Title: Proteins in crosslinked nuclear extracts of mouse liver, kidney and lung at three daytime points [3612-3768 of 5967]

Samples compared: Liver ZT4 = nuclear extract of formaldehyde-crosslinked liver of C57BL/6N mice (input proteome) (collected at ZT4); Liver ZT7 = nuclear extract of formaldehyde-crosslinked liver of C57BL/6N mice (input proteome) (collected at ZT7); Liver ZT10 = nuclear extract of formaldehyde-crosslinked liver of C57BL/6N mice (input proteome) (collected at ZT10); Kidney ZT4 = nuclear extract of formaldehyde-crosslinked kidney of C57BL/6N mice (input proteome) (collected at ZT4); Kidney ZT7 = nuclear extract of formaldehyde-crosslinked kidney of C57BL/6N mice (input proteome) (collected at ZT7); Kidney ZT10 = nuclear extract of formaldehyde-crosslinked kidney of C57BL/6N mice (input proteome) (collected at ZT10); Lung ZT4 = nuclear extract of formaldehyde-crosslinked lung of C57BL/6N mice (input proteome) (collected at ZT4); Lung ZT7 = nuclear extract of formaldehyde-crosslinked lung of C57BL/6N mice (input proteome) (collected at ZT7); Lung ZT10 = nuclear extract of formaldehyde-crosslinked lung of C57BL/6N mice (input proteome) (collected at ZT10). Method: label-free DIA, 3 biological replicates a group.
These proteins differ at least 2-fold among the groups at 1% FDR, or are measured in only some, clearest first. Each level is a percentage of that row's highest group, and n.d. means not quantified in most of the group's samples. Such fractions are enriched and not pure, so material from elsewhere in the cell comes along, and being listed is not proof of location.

Symbol,Name,Liver ZT4,Liver ZT7,Liver ZT10,Kidney ZT4,Kidney ZT7,Kidney ZT10,Lung ZT4,Lung ZT7,Lung ZT10
Mrps24,Small ribosomal subunit protein uS3m,50,59,100,66,50,96,19,46,21
Apc,Adenomatous polyposis coli protein,42,50,61,34,45,33,86,73,100
Ublcp1,Ubiquitin-like domain-containing CTD phosphatase 1,n.d.,26,53,51,55,59,58,100,73
H2-Eb1,"H-2 class II histocompatibility antigen, E-B beta chain",45,64,30,51,40,37,97,100,87
Rsrc1,Serine/Arginine-related protein 53,100,94,39,95,72,40,32,26,36
Prkaa1,5'-AMP-activated protein kinase catalytic subunit alpha-1,28,30,45,28,31,46,77,78,100
Ccdc9b,Coiled-coil domain-containing protein 9B,n.d.,n.d.,n.d.,28,30,n.d.,58,72,100
Svep1,"Sushi, von Willebrand factor type A, EGF and pentraxin domain-containing protein 1",n.d.,n.d.,n.d.,19,24,n.d.,90,85,100
Npc2,NPC intracellular cholesterol transporter 2,30,n.d.,23,47,46,22,74,100,51
Adar,Double-stranded RNA-specific adenosine deaminase,89,80,97,100,54,24,71,90,74
Paxbp1,PAX3- and PAX7-binding protein 1,78,100,59,42,53,53,37,32,49
Fkbp8,Peptidyl-prolyl cis-trans isomerase FKBP8,72,53,100,31,34,52,36,39,42
Akt1,RAC-alpha serine/threonine-protein kinase,39,33,60,26,27,78,93,100,82
F11,Coagulation factor XI,44,100,58,18,n.d.,n.d.,n.d.,n.d.,n.d.
Myo1f,Unconventional myosin-If,32,28,42,27,n.d.,n.d.,77,100,75
Plat,Tissue-type plasminogen activator,n.d.,n.d.,n.d.,31,n.d.,31,74,74,100
Ttc13,Tetratricopeptide repeat domain 13,100,83,52,20,30,55,43,32,n.d.
Itpa,Inosine triphosphate pyrophosphatase,36,48,46,100,82,53,43,36,26
Cyba,Cytochrome b-245 light chain,22,42,30,35,53,60,84,100,68
Evi5,Ecotropic viral integration site 5 protein,100,90,90,39,58,57,45,34,52
Tox4,TOX high mobility group box family member 4,36,100,25,28,27,13,n.d.,15,21
Usp54,Ubiquitin carboxyl-terminal hydrolase 54,54,81,38,33,30,52,60,77,100
RTRAF,"RNA transcription, translation and transport factor protein",64,82,51,100,72,45,32,32,31
Rps19bp1,Active regulator of SIRT1,100,93,62,82,74,26,n.d.,n.d.,n.d.
Nudt16l1,Tudor-interacting repair regulator protein,40,38,34,100,56,91,62,65,63
Hgd,"Homogentisate 1,2-dioxygenase",34,40,100,31,23,39,n.d.,n.d.,n.d.
Q80WR5,UPF0688 protein C1orf174 homolog,93,100,66,81,95,44,27,37,31
Armc1,Armadillo repeat-containing protein 1,64,25,80,80,64,100,48,46,40
Slc39a7,Zinc transporter SLC39A7,80,87,96,32,29,39,84,86,100
Ppip5k2,Inositol hexakisphosphate and diphosphoinositol-pentakisphosphate kinase 2,59,80,100,22,26,40,33,35,32
Pex11g,Peroxisomal membrane protein 11C,50,86,100,13,28,57,n.d.,n.d.,n.d.
Plekhf2,Pleckstrin homology domain-containing family F member 2,37,42,49,79,100,97,80,99,94
Vps26b,Vacuolar protein sorting-associated protein 26B,30,53,51,43,49,100,83,91,85
Smug1,Single-strand selective monofunctional uracil DNA glycosylase,46,87,56,100,93,61,42,41,32
Mcrip1,Mapk-regulated corepressor-interacting protein 1,37,38,31,46,42,24,87,100,68
Apoe,Apolipoprotein E,100,70,99,62,32,27,40,47,27
Ltn1,E3 ubiquitin-protein ligase listerin,67,87,100,27,41,65,41,29,42
Selenot,Thioredoxin reductase-like selenoprotein T,39,33,40,74,47,100,37,44,32
Ifitm2,Interferon-induced transmembrane protein 2,n.d.,n.d.,n.d.,23,n.d.,n.d.,66,100,81
Kif13a,Kinesin-like protein KIF13A,n.d.,19,n.d.,n.d.,15,63,100,78,95
Slc20a2,Sodium-dependent phosphate transporter 2,83,83,100,68,21,45,n.d.,35,n.d.
Tbrg4,FAST kinase domain-containing protein 4,56,61,100,47,54,97,26,21,28
Tor1aip1,Torsin-1A-interacting protein 1,100,89,63,60,73,40,55,43,66
Cyfip1,Cytoplasmic FMR1-interacting protein 1,13,26,33,18,27,45,70,69,100
Mov10,Putative helicase MOV-10,62,94,100,20,28,38,14,15,21
Nde1,Nuclear distribution protein nudE homolog 1,19,31,33,28,36,n.d.,50,46,100
Eif4g3,Eukaryotic translation initiation factor 4 gamma 3,38,41,44,66,100,78,74,75,90
H1-2,Histone H1.2,67,45,32,79,89,55,59,75,100
Impa2,Inositol monophosphatase 2,n.d.,n.d.,n.d.,14,41,100,28,55,38
Trafd1,TRAF-type zinc finger domain-containing protein 1,73,100,50,32,43,22,60,53,67
Prmt7,Protein arginine N-methyltransferase 7,n.d.,23,100,28,13,27,19,n.d.,n.d.
Phka1,"Phosphorylase b kinase regulatory subunit alpha, skeletal muscle isoform",48,89,100,22,15,33,36,41,32
Nip7,60S ribosome subunit biogenesis protein NIP7 homolog,83,100,70,56,50,48,25,22,41
Cyp2j11,"Cytochrome P450, family 2, subfamily j, polypeptide 11",n.d.,n.d.,n.d.,15,18,100,n.d.,n.d.,n.d.
Wdr20,WD repeat domain 20,15,100,34,30,29,73,24,39,32
Tuba1c,Tubulin alpha-1C chain,43,55,59,61,73,81,100,99,83
Rpl28,Large ribosomal subunit protein eL28,43,100,84,19,23,37,16,18,26
Dnah9,"Dynein, axonemal, heavy chain 9",21,n.d.,n.d.,91,100,88,61,48,69
Nop58,Nucleolar protein 58,69,100,88,18,45,28,26,13,37
Anp32e,Acidic leucine-rich nuclear phosphoprotein 32 family member E,40,22,27,100,74,55,89,94,63
Aimp2,Aminoacyl tRNA synthase complex-interacting multifunctional protein 2,84,100,99,46,53,79,56,50,45
Borcs6,BLOC-1-related complex subunit 6,44,33,47,63,50,45,98,100,96
Vangl1,Vang-like protein 1,n.d.,n.d.,n.d.,26,n.d.,46,72,77,100
Cdkn2c,Cyclin-dependent kinase 4 inhibitor C,36,23,29,81,52,31,95,100,43
Cdc23,Cell division cycle protein 23 homolog,28,47,36,31,42,100,86,70,88
Dvl2,Segment polarity protein dishevelled homolog DVL-2,n.d.,24,n.d.,43,44,40,72,68,100
Hdac4,Histone deacetylase 4,28,26,38,73,58,40,87,100,82
Irgm1,Immunity-related GTPase family M protein 1,78,61,100,26,30,66,27,27,27
Antxr2,Anthrax toxin receptor 2,n.d.,n.d.,n.d.,17,n.d.,n.d.,80,100,91
Nsfl1c,NSFL1 cofactor p47,25,34,23,80,67,42,72,100,39
Vipas39,Spermatogenesis-defective protein 39 homolog,35,40,37,69,85,100,88,77,89
Srp68,Signal recognition particle subunit SRP68,69,78,100,26,31,41,30,28,35
Heatr3,HEAT repeat-containing protein 3,67,100,65,29,32,42,37,34,30
Edf1,Endothelial differentiation-related factor 1,97,100,67,75,50,34,24,29,28
Cradd,Death domain-containing protein CRADD,71,100,76,89,53,43,40,39,20
Cacna1a,Voltage-dependent P/Q-type calcium channel subunit alpha-1A,n.d.,19,31,100,n.d.,74,n.d.,31,n.d.
Brap,BRCA1-associated protein,65,89,100,58,75,73,41,41,36
Ranbp2,E3 SUMO-protein ligase RanBP2,91,100,73,56,71,67,39,33,53
Spire1,Protein spire homolog 1,n.d.,n.d.,n.d.,24,38,49,54,50,100
Gigyf2,GRB10-interacting GYF protein 2,84,100,71,69,74,49,38,36,47
Rdx,Radixin,99,100,94,58,57,45,78,78,94
Pacsin3,Protein kinase C and casein kinase II substrate protein 3,85,100,51,60,31,27,30,29,32
Fbxo22,F-box only protein 22,25,43,72,48,61,100,92,81,45
Abhd12,Lysophosphatidylserine lipase ABHD12,62,65,70,46,37,100,85,81,76
Snrpg,Small nuclear ribonucleoprotein G,81,100,48,85,66,56,30,33,28
Bnip1,Vesicle transport protein SEC20,100,71,70,42,34,33,36,42,44
Oas1a,2'-5'-oligoadenylate synthase 1A,64,100,65,n.d.,29,44,63,98,97
Grn,Progranulin,43,36,34,100,80,47,29,27,22
Metap1,Methionine aminopeptidase 1,96,100,93,90,97,74,43,47,42
Fkbp2,Peptidyl-prolyl cis-trans isomerase FKBP2,55,51,79,100,70,62,57,66,31
Pdcd2,Programmed cell death protein 2,88,100,78,64,66,56,34,29,19
Fat1,FAT atypical cadherin 1,65,100,57,48,49,29,61,65,79
Hnrnph3,"Isoform of D3Z3N4, Heterogeneous nuclear ribonucleoprotein H3",42,48,20,100,69,49,53,50,52
Mrps10,Small ribosomal subunit protein uS10m,39,43,100,47,48,84,26,20,22
Ube2k,Ubiquitin-conjugating enzyme E2 K,25,33,44,86,100,32,62,59,33
Ddx47,Probable ATP-dependent RNA helicase DDX47,56,100,63,21,36,30,35,37,55
Csrp3,Cysteine and glycine-rich protein 3,67,68,69,n.d.,n.d.,n.d.,100,14,37
Tmed2,Transmembrane emp24 domain-containing protein 2,31,36,40,100,46,49,53,61,30
Ift22,Intraflagellar transport protein 22 homolog,19,18,31,100,79,44,68,74,58
Smad5,Mothers against decapentaplegic homolog 5,56,58,52,43,44,48,99,84,100
Rpl13a,Large ribosomal subunit protein uL13,41,100,84,22,26,42,17,16,20
Htt,Huntingtin,32,37,49,66,88,100,45,41,62
Slc6a19,Sodium-dependent neutral amino acid transporter B(0)AT1,n.d.,n.d.,n.d.,26,34,100,n.d.,n.d.,n.d.
Emc4,ER membrane protein complex subunit 4,100,97,97,93,73,88,54,45,48
Nt5c3a,Cytosolic 5'-nucleotidase 3A,52,41,61,100,83,87,74,76,56
Spcs1,Signal peptidase complex subunit 1,58,85,100,21,25,27,55,60,66
Dop1b,Protein DOP1B,48,85,64,24,n.d.,31,77,86,100
Nme4,"Nucleoside diphosphate kinase, mitochondrial",n.d.,n.d.,n.d.,100,67,90,25,45,n.d.
Eif3e,Eukaryotic translation initiation factor 3 subunit E,48,100,76,27,38,62,36,41,48
Prr5,Proline-rich protein 5,25,n.d.,n.d.,100,60,64,23,n.d.,n.d.
Phkb,Phosphorylase b kinase regulatory subunit beta,35,67,100,11,14,28,14,15,20
Aldh1a3,Retinaldehyde dehydrogenase 3,n.d.,n.d.,n.d.,n.d.,20,100,n.d.,n.d.,n.d.
Rimoc1,RAB7A-interacting MON1-CCZ1 complex subunit 1,27,37,43,100,63,60,47,39,38
Pard3,Partitioning defective 3 homolog,73,85,58,40,52,38,73,64,100
Emid1,EMI domain-containing protein 1,n.d.,n.d.,n.d.,24,20,n.d.,33,34,100
Sel1l,Protein sel-1 homolog 1,100,76,82,68,38,71,64,65,60
Apmap,Adipocyte plasma membrane-associated protein,36,18,43,42,33,100,67,79,53
Foxa1,Hepatocyte nuclear factor 3-alpha,79,100,63,n.d.,n.d.,n.d.,20,25,26
L3hypdh,Trans-L-3-hydroxyproline dehydratase,40,38,90,36,35,100,25,35,20
Tssc4,U5 small nuclear ribonucleoprotein TSSC4,64,100,39,65,49,20,33,29,29
Csk,Tyrosine-protein kinase CSK,35,57,70,27,32,45,97,89,100
Uck1,Uridine-cytidine kinase 1,50,42,51,65,71,100,46,40,31
Hycc1,Hyccin,43,45,49,16,27,34,80,84,100
Fip1l1,Pre-mRNA 3'-end-processing factor FIP1,73,100,29,98,80,33,27,26,35
Pisd,"Phosphatidylserine decarboxylase proenzyme, mitochondrial",69,88,65,77,74,100,29,38,34
Rb1cc1,RB1-inducible coiled-coil protein 1,55,49,52,34,52,41,100,79,97
Tyw3,tRNA wybutosine-synthesizing protein 3 homolog,38,33,31,100,78,82,45,33,37
Ralgapb,Ral GTPase-activating protein subunit beta,27,32,39,40,52,100,72,70,85
Piezo1,Piezo-type mechanosensitive ion channel component 1,n.d.,n.d.,n.d.,24,n.d.,32,86,77,100
Slc16a1,Monocarboxylate transporter 1,n.d.,100,n.d.,n.d.,n.d.,64,17,60,n.d.
Wbp2,WW domain-binding protein 2,51,29,57,87,88,41,80,100,54
Cyth2,Cytohesin-2,n.d.,34,30,73,66,63,100,65,91
Cd2ap,CD2-associated protein,47,43,35,81,100,54,77,81,97
Fto,Alpha-ketoglutarate-dependent dioxygenase FTO,23,n.d.,58,53,60,52,82,100,64
Abcc2,ATP-binding cassette sub-family C member 2,61,83,100,21,22,78,n.d.,n.d.,n.d.
Stat5b,Signal transducer and activator of transcription 5B,64,100,93,26,35,69,55,59,62
Utp15,U3 small nucleolar RNA-associated protein 15 homolog,55,100,55,32,29,17,18,n.d.,31
Sf3b4,Splicing factor 3B subunit 4,57,46,24,100,53,25,35,28,32
Gtpbp3,"5-taurinomethyluridine-[tRNA] synthase subunit GTPB3, mitochondrial",30,31,38,65,87,100,41,40,43
Cstf3,Cleavage stimulation factor subunit 3,100,95,79,23,70,67,66,59,78
Psmg2,Proteasome assembly chaperone 2,24,46,60,29,29,100,48,49,33
Rfx5,DNA-binding protein Rfx5,100,79,61,56,56,45,38,35,42
N4bp2l1,NEDD4-binding protein 2-like 1,100,91,79,31,19,n.d.,n.d.,n.d.,n.d.
Ibtk,Inhibitor of Bruton tyrosine kinase,55,100,82,24,38,48,n.d.,46,39
Rexo2,"Oligoribonuclease, mitochondrial",n.d.,n.d.,41,30,32,20,49,100,72
Tstd1,Thiosulfate sulfurtransferase (rhodanese)-like domain containing 1,65,28,69,100,69,36,n.d.,n.d.,n.d.
Nras,GTPase NRas,n.d.,n.d.,22,n.d.,n.d.,n.d.,62,100,73
Eif5,Eukaryotic translation initiation factor 5,91,100,86,53,53,34,47,45,42
Rcsd1,CapZ-interacting protein,n.d.,n.d.,30,25,24,n.d.,99,100,59
Cwf19l2,CWF19-like protein 2,84,100,55,47,63,55,35,23,42
Ascc1,Activating signal cointegrator 1 complex subunit 1,72,100,86,45,44,83,42,37,31
Hnf1a,Hepatocyte nuclear factor 1-alpha,51,59,30,100,63,38,28,30,28
Dhrs3,Short-chain dehydrogenase/reductase 3,67,74,100,37,47,65,26,31,30
Rab13,Ras-related protein Rab-13,n.d.,n.d.,n.d.,n.d.,n.d.,27,86,96,100
Nomo1,BOS complex subunit NOMO1,99,100,97,62,63,89,33,36,41
Pip5k1a,Phosphatidylinositol 4-phosphate 5-kinase type-1 alpha,24,33,37,41,43,48,100,97,87
Slc25a46,Mitochondrial outer membrane protein SLC25A46,60,34,72,56,48,100,32,29,31